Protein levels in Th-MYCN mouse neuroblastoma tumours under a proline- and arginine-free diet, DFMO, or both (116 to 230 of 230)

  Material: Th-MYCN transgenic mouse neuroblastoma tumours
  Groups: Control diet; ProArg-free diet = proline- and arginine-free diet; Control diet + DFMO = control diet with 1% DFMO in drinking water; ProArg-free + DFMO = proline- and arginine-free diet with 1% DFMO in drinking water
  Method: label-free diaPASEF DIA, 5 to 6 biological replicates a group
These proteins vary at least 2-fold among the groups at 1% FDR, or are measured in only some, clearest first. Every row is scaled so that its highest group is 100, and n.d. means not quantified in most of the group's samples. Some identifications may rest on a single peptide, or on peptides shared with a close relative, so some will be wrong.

  Igfals – Insulin-like growth factor-binding protein complex acid labile subunit; Control diet = 100, ProArg-free diet = 37, Control diet + DFMO = 95, ProArg-free + DFMO = 58
  Ctnna2 – Catenin alpha-2; Control diet = 36, ProArg-free diet = 36, Control diet + DFMO = 64, ProArg-free + DFMO = 100
  Macrod2 – ADP-ribose glycohydrolase MACROD2; Control diet = 41, ProArg-free diet = 35, Control diet + DFMO = 79, ProArg-free + DFMO = 100
  Atp1a1 – Sodium/potassium-transporting ATPase subunit alpha-1; Control diet = 35, ProArg-free diet = 36, Control diet + DFMO = 49, ProArg-free + DFMO = 100
  Wdhd1 – WD repeat and HMG-box DNA-binding protein 1; Control diet = 94, ProArg-free diet = 100, Control diet + DFMO = 77, ProArg-free + DFMO = 42
  Ctnnd2 – Catenin delta-2; Control diet = 41, ProArg-free diet = 35, Control diet + DFMO = 65, ProArg-free + DFMO = 100
  Celf6 – CUGBP Elav-like family member 6; Control diet = 35, ProArg-free diet = 34, Control diet + DFMO = 44, ProArg-free + DFMO = 100
  Ak5 – Adenylate kinase isoenzyme 5; Control diet = 100, ProArg-free diet = 96, Control diet + DFMO = 78, ProArg-free + DFMO = 34
  Tcf3 – Transcription factor E2-alpha; Control diet = 90, ProArg-free diet = 100, Control diet + DFMO = 79, ProArg-free + DFMO = 47
  Yipf1 – Protein YIPF1; Control diet = 83, ProArg-free diet = 100, Control diet + DFMO = 58, ProArg-free + DFMO = 37
  Actl6b – Actin-like protein 6B; Control diet = 51, ProArg-free diet = 46, Control diet + DFMO = 80, ProArg-free + DFMO = 100
  Tle4 – Transducin-like enhancer protein 4; Control diet = 99, ProArg-free diet = 100, Control diet + DFMO = 79, ProArg-free + DFMO = 34
  Lmna – Prelamin-A/C; Control diet = 38, ProArg-free diet = 37, Control diet + DFMO = 38, ProArg-free + DFMO = 100
  Impdh2 – Inosine-5'-monophosphate dehydrogenase 2; Control diet = 91, ProArg-free diet = 100, Control diet + DFMO = 77, ProArg-free + DFMO = 46
  Tspan18 – Tetraspanin-18; Control diet = 35, ProArg-free diet = 41, Control diet + DFMO = 47, ProArg-free + DFMO = 100
  Sapcd2 – Suppressor APC domain-containing protein 2; Control diet = 94, ProArg-free diet = 100, Control diet + DFMO = 79, ProArg-free + DFMO = 43
  Hsd17b12 – Very-long-chain 3-oxoacyl-CoA reductase; Control diet = 51, ProArg-free diet = 50, Control diet + DFMO = 63, ProArg-free + DFMO = 100
  Slc6a9 – Sodium- and chloride-dependent glycine transporter 1; Control diet = 100, ProArg-free diet = 74, Control diet + DFMO = 38, ProArg-free + DFMO = 69
  Pcbp3 – Poly(rC)-binding protein 3; Control diet = 37, ProArg-free diet = 37, Control diet + DFMO = 61, ProArg-free + DFMO = 100
  Pgap1 – GPI inositol-deacylase; Control diet = 52, ProArg-free diet = 44, Control diet + DFMO = 72, ProArg-free + DFMO = 100
  Sgip1 – SH3-containing GRB2-like protein 3-interacting protein 1; Control diet = 39, ProArg-free diet = 39, Control diet + DFMO = 73, ProArg-free + DFMO = 100
  Tshz3 – Teashirt zinc finger family member 3; Control diet = 80, ProArg-free diet = 100, Control diet + DFMO = 83, ProArg-free + DFMO = 38
  Tha1 – L-threonine aldolase; Control diet = 42, ProArg-free diet = 36, Control diet + DFMO = 36, ProArg-free + DFMO = 100
  Q3U6N9 – UPF0488 protein C8orf33 homolog; Control diet = 100, ProArg-free diet = 100, Control diet + DFMO = 71, ProArg-free + DFMO = 47
  Gnb4 – Guanine nucleotide-binding protein subunit beta-4; Control diet = 51, ProArg-free diet = 37, Control diet + DFMO = 74, ProArg-free + DFMO = 100
  Prex1 – Phosphatidylinositol 3,4,5-trisphosphate-dependent Rac exchanger 1 protein; Control diet = 100, ProArg-free diet = 97, Control diet + DFMO = 63, ProArg-free + DFMO = 47
  Dtx1 – E3 ubiquitin-protein ligase DTX1; Control diet = 92, ProArg-free diet = 100, Control diet + DFMO = 69, ProArg-free + DFMO = 40
  Inpp4a – Inositol polyphosphate-4-phosphatase type I A; Control diet = 39, ProArg-free diet = 42, Control diet + DFMO = 59, ProArg-free + DFMO = 100
  Prune1 – Exopolyphosphatase PRUNE1; Control diet = 46, ProArg-free diet = 48, Control diet + DFMO = 54, ProArg-free + DFMO = 100
  Stxbp1 – Syntaxin-binding protein 1; Control diet = 39, ProArg-free diet = 40, Control diet + DFMO = 58, ProArg-free + DFMO = 100
  Ppp2r2b – Serine/threonine-protein phosphatase 2A 55 kDa regulatory subunit B beta isoform; Control diet = 100, ProArg-free diet = 83, Control diet + DFMO = 60, ProArg-free + DFMO = 38
  Lima1 – LIM domain and actin-binding protein 1; Control diet = 46, ProArg-free diet = 39, Control diet + DFMO = 52, ProArg-free + DFMO = 100
  Cul9 – Cullin-9; Control diet = 44, ProArg-free diet = 40, Control diet + DFMO = 75, ProArg-free + DFMO = 100
  Slc49a4 – Solute carrier family 49 member 4; Control diet = 37, ProArg-free diet = 74, Control diet + DFMO = 76, ProArg-free + DFMO = 100
  Pdp1 – [Pyruvate dehydrogenase [acetyl-transferring]]-phosphatase 1, mitochondrial; Control diet = 39, ProArg-free diet = 43, Control diet + DFMO = 43, ProArg-free + DFMO = 100
  Rmnd1 – Required for meiotic nuclear division protein 1 homolog; Control diet = 47, ProArg-free diet = 40, Control diet + DFMO = 56, ProArg-free + DFMO = 100
  Brms1 – Breast cancer metastasis-suppressor 1 homolog; Control diet = 100, ProArg-free diet = 78, Control diet + DFMO = 80, ProArg-free + DFMO = 41
  Mccc2 – Methylcrotonoyl-CoA carboxylase beta chain, mitochondrial; Control diet = 47, ProArg-free diet = 43, Control diet + DFMO = 56, ProArg-free + DFMO = 100
  Dhx33 – ATP-dependent RNA helicase DHX33; Control diet = 98, ProArg-free diet = 100, Control diet + DFMO = 78, ProArg-free + DFMO = 47
  Prkar1a – cAMP-dependent protein kinase type I-alpha regulatory subunit; Control diet = 45, ProArg-free diet = 48, Control diet + DFMO = 58, ProArg-free + DFMO = 100
  Trim67 – Tripartite motif-containing protein 67; Control diet = 54, ProArg-free diet = 46, Control diet + DFMO = 100, ProArg-free + DFMO = 70
  Rab11a – Ras-related protein Rab-11A; Control diet = 100, ProArg-free diet = 93, Control diet + DFMO = 54, ProArg-free + DFMO = 40
  Lgr5 – Leucine-rich repeat-containing G-protein coupled receptor 5; Control diet = 81, ProArg-free diet = 100, Control diet + DFMO = 63, ProArg-free + DFMO = 40
  Uxt – Protein UXT; Control diet = 100, ProArg-free diet = 96, Control diet + DFMO = 72, ProArg-free + DFMO = 49
  Zcchc2 – Zinc finger CCHC domain-containing protein 2; Control diet = 100, ProArg-free diet = 80, Control diet + DFMO = 93, ProArg-free + DFMO = 40
  Lman2l – VIP36-like protein; Control diet = 52, ProArg-free diet = 45, Control diet + DFMO = 71, ProArg-free + DFMO = 100
  Tyms – Thymidylate synthase; Control diet = 88, ProArg-free diet = 100, Control diet + DFMO = 64, ProArg-free + DFMO = 41
  Ptpn13 – Tyrosine-protein phosphatase non-receptor type 13; Control diet = 97, ProArg-free diet = 100, Control diet + DFMO = 83, ProArg-free + DFMO = 41
  Lin28b – Protein lin-28 homolog B; Control diet = 100, ProArg-free diet = 99, Control diet + DFMO = 64, ProArg-free + DFMO = 45
  Cblb – E3 ubiquitin-protein ligase CBL-B; Control diet = 100, ProArg-free diet = 92, Control diet + DFMO = 87, ProArg-free + DFMO = 44
  Mblac2 – Acyl-coenzyme A thioesterase MBLAC2; Control diet = 39, ProArg-free diet = 44, Control diet + DFMO = 61, ProArg-free + DFMO = 100
  Cilp – Cartilage intermediate layer protein 1; Control diet = 100, ProArg-free diet = 99, Control diet + DFMO = 52, ProArg-free + DFMO = 41
  Cep63 – Centrosomal protein of 63 kDa; Control diet = 88, ProArg-free diet = 100, Control diet + DFMO = 78, ProArg-free + DFMO = 45
  Trpm7 – Transient receptor potential cation channel subfamily M member 7; Control diet = 100, ProArg-free diet = 43, Control diet + DFMO = 46, ProArg-free + DFMO = 52
  Zwilch – Protein zwilch; Control diet = 97, ProArg-free diet = 100, Control diet + DFMO = 78, ProArg-free + DFMO = 46
  Tmx3 – Protein disulfide-isomerase TMX3; Control diet = 49, ProArg-free diet = 48, Control diet + DFMO = 52, ProArg-free + DFMO = 100
  Grk3 – G protein-coupled receptor kinase 3; Control diet = 57, ProArg-free diet = 40, Control diet + DFMO = 45, ProArg-free + DFMO = 100
  Micu1 – Calcium uptake protein 1, mitochondrial; Control diet = 47, ProArg-free diet = 46, Control diet + DFMO = 48, ProArg-free + DFMO = 100
  Polr3g – DNA-directed RNA polymerase III subunit RPC7; Control diet = 98, ProArg-free diet = 100, Control diet + DFMO = 55, ProArg-free + DFMO = 46
  Ccne1 – G1/S-specific cyclin-E1; Control diet = 45, ProArg-free diet = 45, Control diet + DFMO = 56, ProArg-free + DFMO = 100
  Hdac8 – Histone deacetylase 8; Control diet = 55, ProArg-free diet = 45, Control diet + DFMO = 72, ProArg-free + DFMO = 100
  Pms1 – PMS1 homolog 1, mismatch repair system component; Control diet = 91, ProArg-free diet = 100, Control diet + DFMO = 78, ProArg-free + DFMO = 48
  Rcn2 – Reticulocalbin-2; Control diet = 51, ProArg-free diet = 49, Control diet + DFMO = 71, ProArg-free + DFMO = 100
  Eef1akmt4-Ece2/Eef1akmt4 – EEF1AKMT4-ECE2 readthrough transcript protein; Control diet = 94, ProArg-free diet = 100, Control diet + DFMO = 66, ProArg-free + DFMO = 49
  Q80WR5 – UPF0688 protein C1orf174 homolog; Control diet = 89, ProArg-free diet = 100, Control diet + DFMO = 69, ProArg-free + DFMO = 46
  Man2a1 – Alpha-mannosidase 2; Control diet = 52, ProArg-free diet = 50, Control diet + DFMO = 68, ProArg-free + DFMO = 100
  Hirip3 – HIRA-interacting protein 3; Control diet = 100, ProArg-free diet = 94, Control diet + DFMO = 71, ProArg-free + DFMO = 45
  Prdx5 – Peroxiredoxin-5, mitochondrial; Control diet = 50, ProArg-free diet = 42, Control diet + DFMO = 58, ProArg-free + DFMO = 100
  Adap1 – ArfGAP with dual PH domains 1; Control diet = 47, ProArg-free diet = 41, Control diet + DFMO = 62, ProArg-free + DFMO = 100
  Camk2g – Calcium/calmodulin-dependent protein kinase type II subunit gamma; Control diet = 49, ProArg-free diet = 55, Control diet + DFMO = 66, ProArg-free + DFMO = 100
  Gpc1 – Glypican-1; Control diet = 60, ProArg-free diet = 47, Control diet + DFMO = 87, ProArg-free + DFMO = 100
  Rcn1 – Reticulocalbin-1; Control diet = 100, ProArg-free diet = 93, Control diet + DFMO = 92, ProArg-free + DFMO = 48
  Cbfa2t2 – Protein CBFA2T2; Control diet = 93, ProArg-free diet = 100, Control diet + DFMO = 66, ProArg-free + DFMO = 49
  Srxn1 – Sulfiredoxin-1; Control diet = 44, ProArg-free diet = 64, Control diet + DFMO = 42, ProArg-free + DFMO = 100
  Rcor2 – REST corepressor 2; Control diet = 99, ProArg-free diet = 100, Control diet + DFMO = 73, ProArg-free + DFMO = 45
  Fancg – Fanconi anemia group G protein homolog; Control diet = 100, ProArg-free diet = 82, Control diet + DFMO = 95, ProArg-free + DFMO = 41
  Aurka – Aurora kinase A; Control diet = 95, ProArg-free diet = 100, Control diet + DFMO = 88, ProArg-free + DFMO = 45
  Sec23a – Protein transport protein Sec23A; Control diet = 49, ProArg-free diet = 46, Control diet + DFMO = 58, ProArg-free + DFMO = 100
  Kntc1 – Kinetochore-associated protein 1; Control diet = 100, ProArg-free diet = 100, Control diet + DFMO = 85, ProArg-free + DFMO = 46
  Mecp2 – Methyl-CpG-binding protein 2; Control diet = 50, ProArg-free diet = 50, Control diet + DFMO = 67, ProArg-free + DFMO = 100
  Pitpnm1 – Membrane-associated phosphatidylinositol transfer protein 1; Control diet = 47, ProArg-free diet = 45, Control diet + DFMO = 49, ProArg-free + DFMO = 100
  Sec24d – SEC24 homolog D, COPII coat complex component; Control diet = 56, ProArg-free diet = 46, Control diet + DFMO = 56, ProArg-free + DFMO = 100
  Irak1bp1 – Interleukin-1 receptor-associated kinase 1-binding protein 1; Control diet = 100, ProArg-free diet = 98, Control diet + DFMO = 85, ProArg-free + DFMO = 49
  Slit2 – Slit homolog 2 protein; Control diet = 50, ProArg-free diet = 49, Control diet + DFMO = 74, ProArg-free + DFMO = 100
  D2hgdh – D-2-hydroxyglutarate dehydrogenase, mitochondrial; Control diet = 60, ProArg-free diet = 45, Control diet + DFMO = 59, ProArg-free + DFMO = 100
  Tipin – TIMELESS-interacting protein; Control diet = 90, ProArg-free diet = 100, Control diet + DFMO = 89, ProArg-free + DFMO = 46
  Fitm2 – Acyl-coenzyme A diphosphatase FITM2; Control diet = 46, ProArg-free diet = 46, Control diet + DFMO = 44, ProArg-free + DFMO = 100
  Or5b24 – Olfactory receptor; Control diet = 50, ProArg-free diet = 45, Control diet + DFMO = 58, ProArg-free + DFMO = 100
  Nnat – Neuronatin; Control diet = 85, ProArg-free diet = 100, Control diet + DFMO = 74, ProArg-free + DFMO = 44
  Fut9 – 4-galactosyl-N-acetylglucosaminide 3-alpha-L-fucosyltransferase 9; Control diet = 91, ProArg-free diet = 100, Control diet + DFMO = 57, ProArg-free + DFMO = 46
  Phc3 – Polyhomeotic-like protein 3; Control diet = 50, ProArg-free diet = 49, Control diet + DFMO = 61, ProArg-free + DFMO = 100
  Nek6 – Serine/threonine-protein kinase Nek6; Control diet = 100, ProArg-free diet = 94, Control diet + DFMO = 74, ProArg-free + DFMO = 49
  Alg10b – Dol-P-Glc:Glc(2)Man(9)GlcNAc(2)-PP-Dol alpha-1,2-glucosyltransferase; Control diet = 45, ProArg-free diet = 51, Control diet + DFMO = 66, ProArg-free + DFMO = 100
  Pygb – Glycogen phosphorylase, brain form; Control diet = 59, ProArg-free diet = 48, Control diet + DFMO = 69, ProArg-free + DFMO = 100
  Idh3b – Isocitrate dehydrogenase [NAD] subunit, mitochondrial; Control diet = 60, ProArg-free diet = 47, Control diet + DFMO = 59, ProArg-free + DFMO = 100
  Gnpda2 – Glucosamine-6-phosphate deaminase 2; Control diet = 50, ProArg-free diet = 59, Control diet + DFMO = 67, ProArg-free + DFMO = 100
  Zdhhc21 – Palmitoyltransferase ZDHHC21; Control diet = 61, ProArg-free diet = 50, Control diet + DFMO = 73, ProArg-free + DFMO = 100
  Pdk1 – [Pyruvate dehydrogenase (acetyl-transferring)] kinase isozyme 1, mitochondrial; Control diet = 49, ProArg-free diet = 46, Control diet + DFMO = 61, ProArg-free + DFMO = 100
  Itfg1 – T-cell immunomodulatory protein; Control diet = 46, ProArg-free diet = 48, Control diet + DFMO = 61, ProArg-free + DFMO = 100
  Prkca – Protein kinase C; Control diet = 47, ProArg-free diet = 53, Control diet + DFMO = 67, ProArg-free + DFMO = 100
  Robo2 – Roundabout homolog 2; Control diet = 95, ProArg-free diet = 100, Control diet + DFMO = 68, ProArg-free + DFMO = 49
  Fignl1 – Fidgetin-like protein 1; Control diet = 91, ProArg-free diet = 100, Control diet + DFMO = 85, ProArg-free + DFMO = 47
  Tom1l2 – TOM1-like protein 2; Control diet = 47, ProArg-free diet = 49, Control diet + DFMO = 60, ProArg-free + DFMO = 100
  Mpv17 – Mitochondrial inner membrane protein Mpv17; Control diet = 49, ProArg-free diet = 48, Control diet + DFMO = 48, ProArg-free + DFMO = 100
  Rpp25 – Ribonuclease P protein subunit p25; Control diet = 100, ProArg-free diet = 100, Control diet + DFMO = 65, ProArg-free + DFMO = 49
  Mis18bp1 – Mis18-binding protein 1; Control diet = 91, ProArg-free diet = 100, Control diet + DFMO = 88, ProArg-free + DFMO = 50
  Kif20b – Kinesin-like protein KIF20B; Control diet = 98, ProArg-free diet = 100, Control diet + DFMO = 87, ProArg-free + DFMO = 48
  Lcor – Ligand dependent nuclear receptor corepressor; Control diet = 100, ProArg-free diet = 91, Control diet + DFMO = 96, ProArg-free + DFMO = 47
  Gnaq – Guanine nucleotide-binding protein G(q) subunit alpha; Control diet = 48, ProArg-free diet = 54, Control diet + DFMO = 68, ProArg-free + DFMO = 100
  Zwint – Outer kinetochore KNL1 complex subunit ZWINT; Control diet = 100, ProArg-free diet = 84, Control diet + DFMO = 64, ProArg-free + DFMO = 50
  Ndufs6 – NADH dehydrogenase [ubiquinone] iron-sulfur protein 6, mitochondrial; Control diet = 48, ProArg-free diet = 59, Control diet + DFMO = 71, ProArg-free + DFMO = 100
  Ttc39b – Tetratricopeptide repeat protein 39B; Control diet = 52, ProArg-free diet = 50, Control diet + DFMO = 49, ProArg-free + DFMO = 100
  Mus81 – Structure-specific endonuclease subunit MUS81; Control diet = 100, ProArg-free diet = 100, Control diet + DFMO = 89, ProArg-free + DFMO = 49
  Cep83 – Centrosomal protein of 83 kDa; Control diet = 100, ProArg-free diet = 80, Control diet + DFMO = 67, ProArg-free + DFMO = 49
  Necap1 – Adaptin ear-binding coat-associated protein 1; Control diet = 57, ProArg-free diet = 50, Control diet + DFMO = 67, ProArg-free + DFMO = 100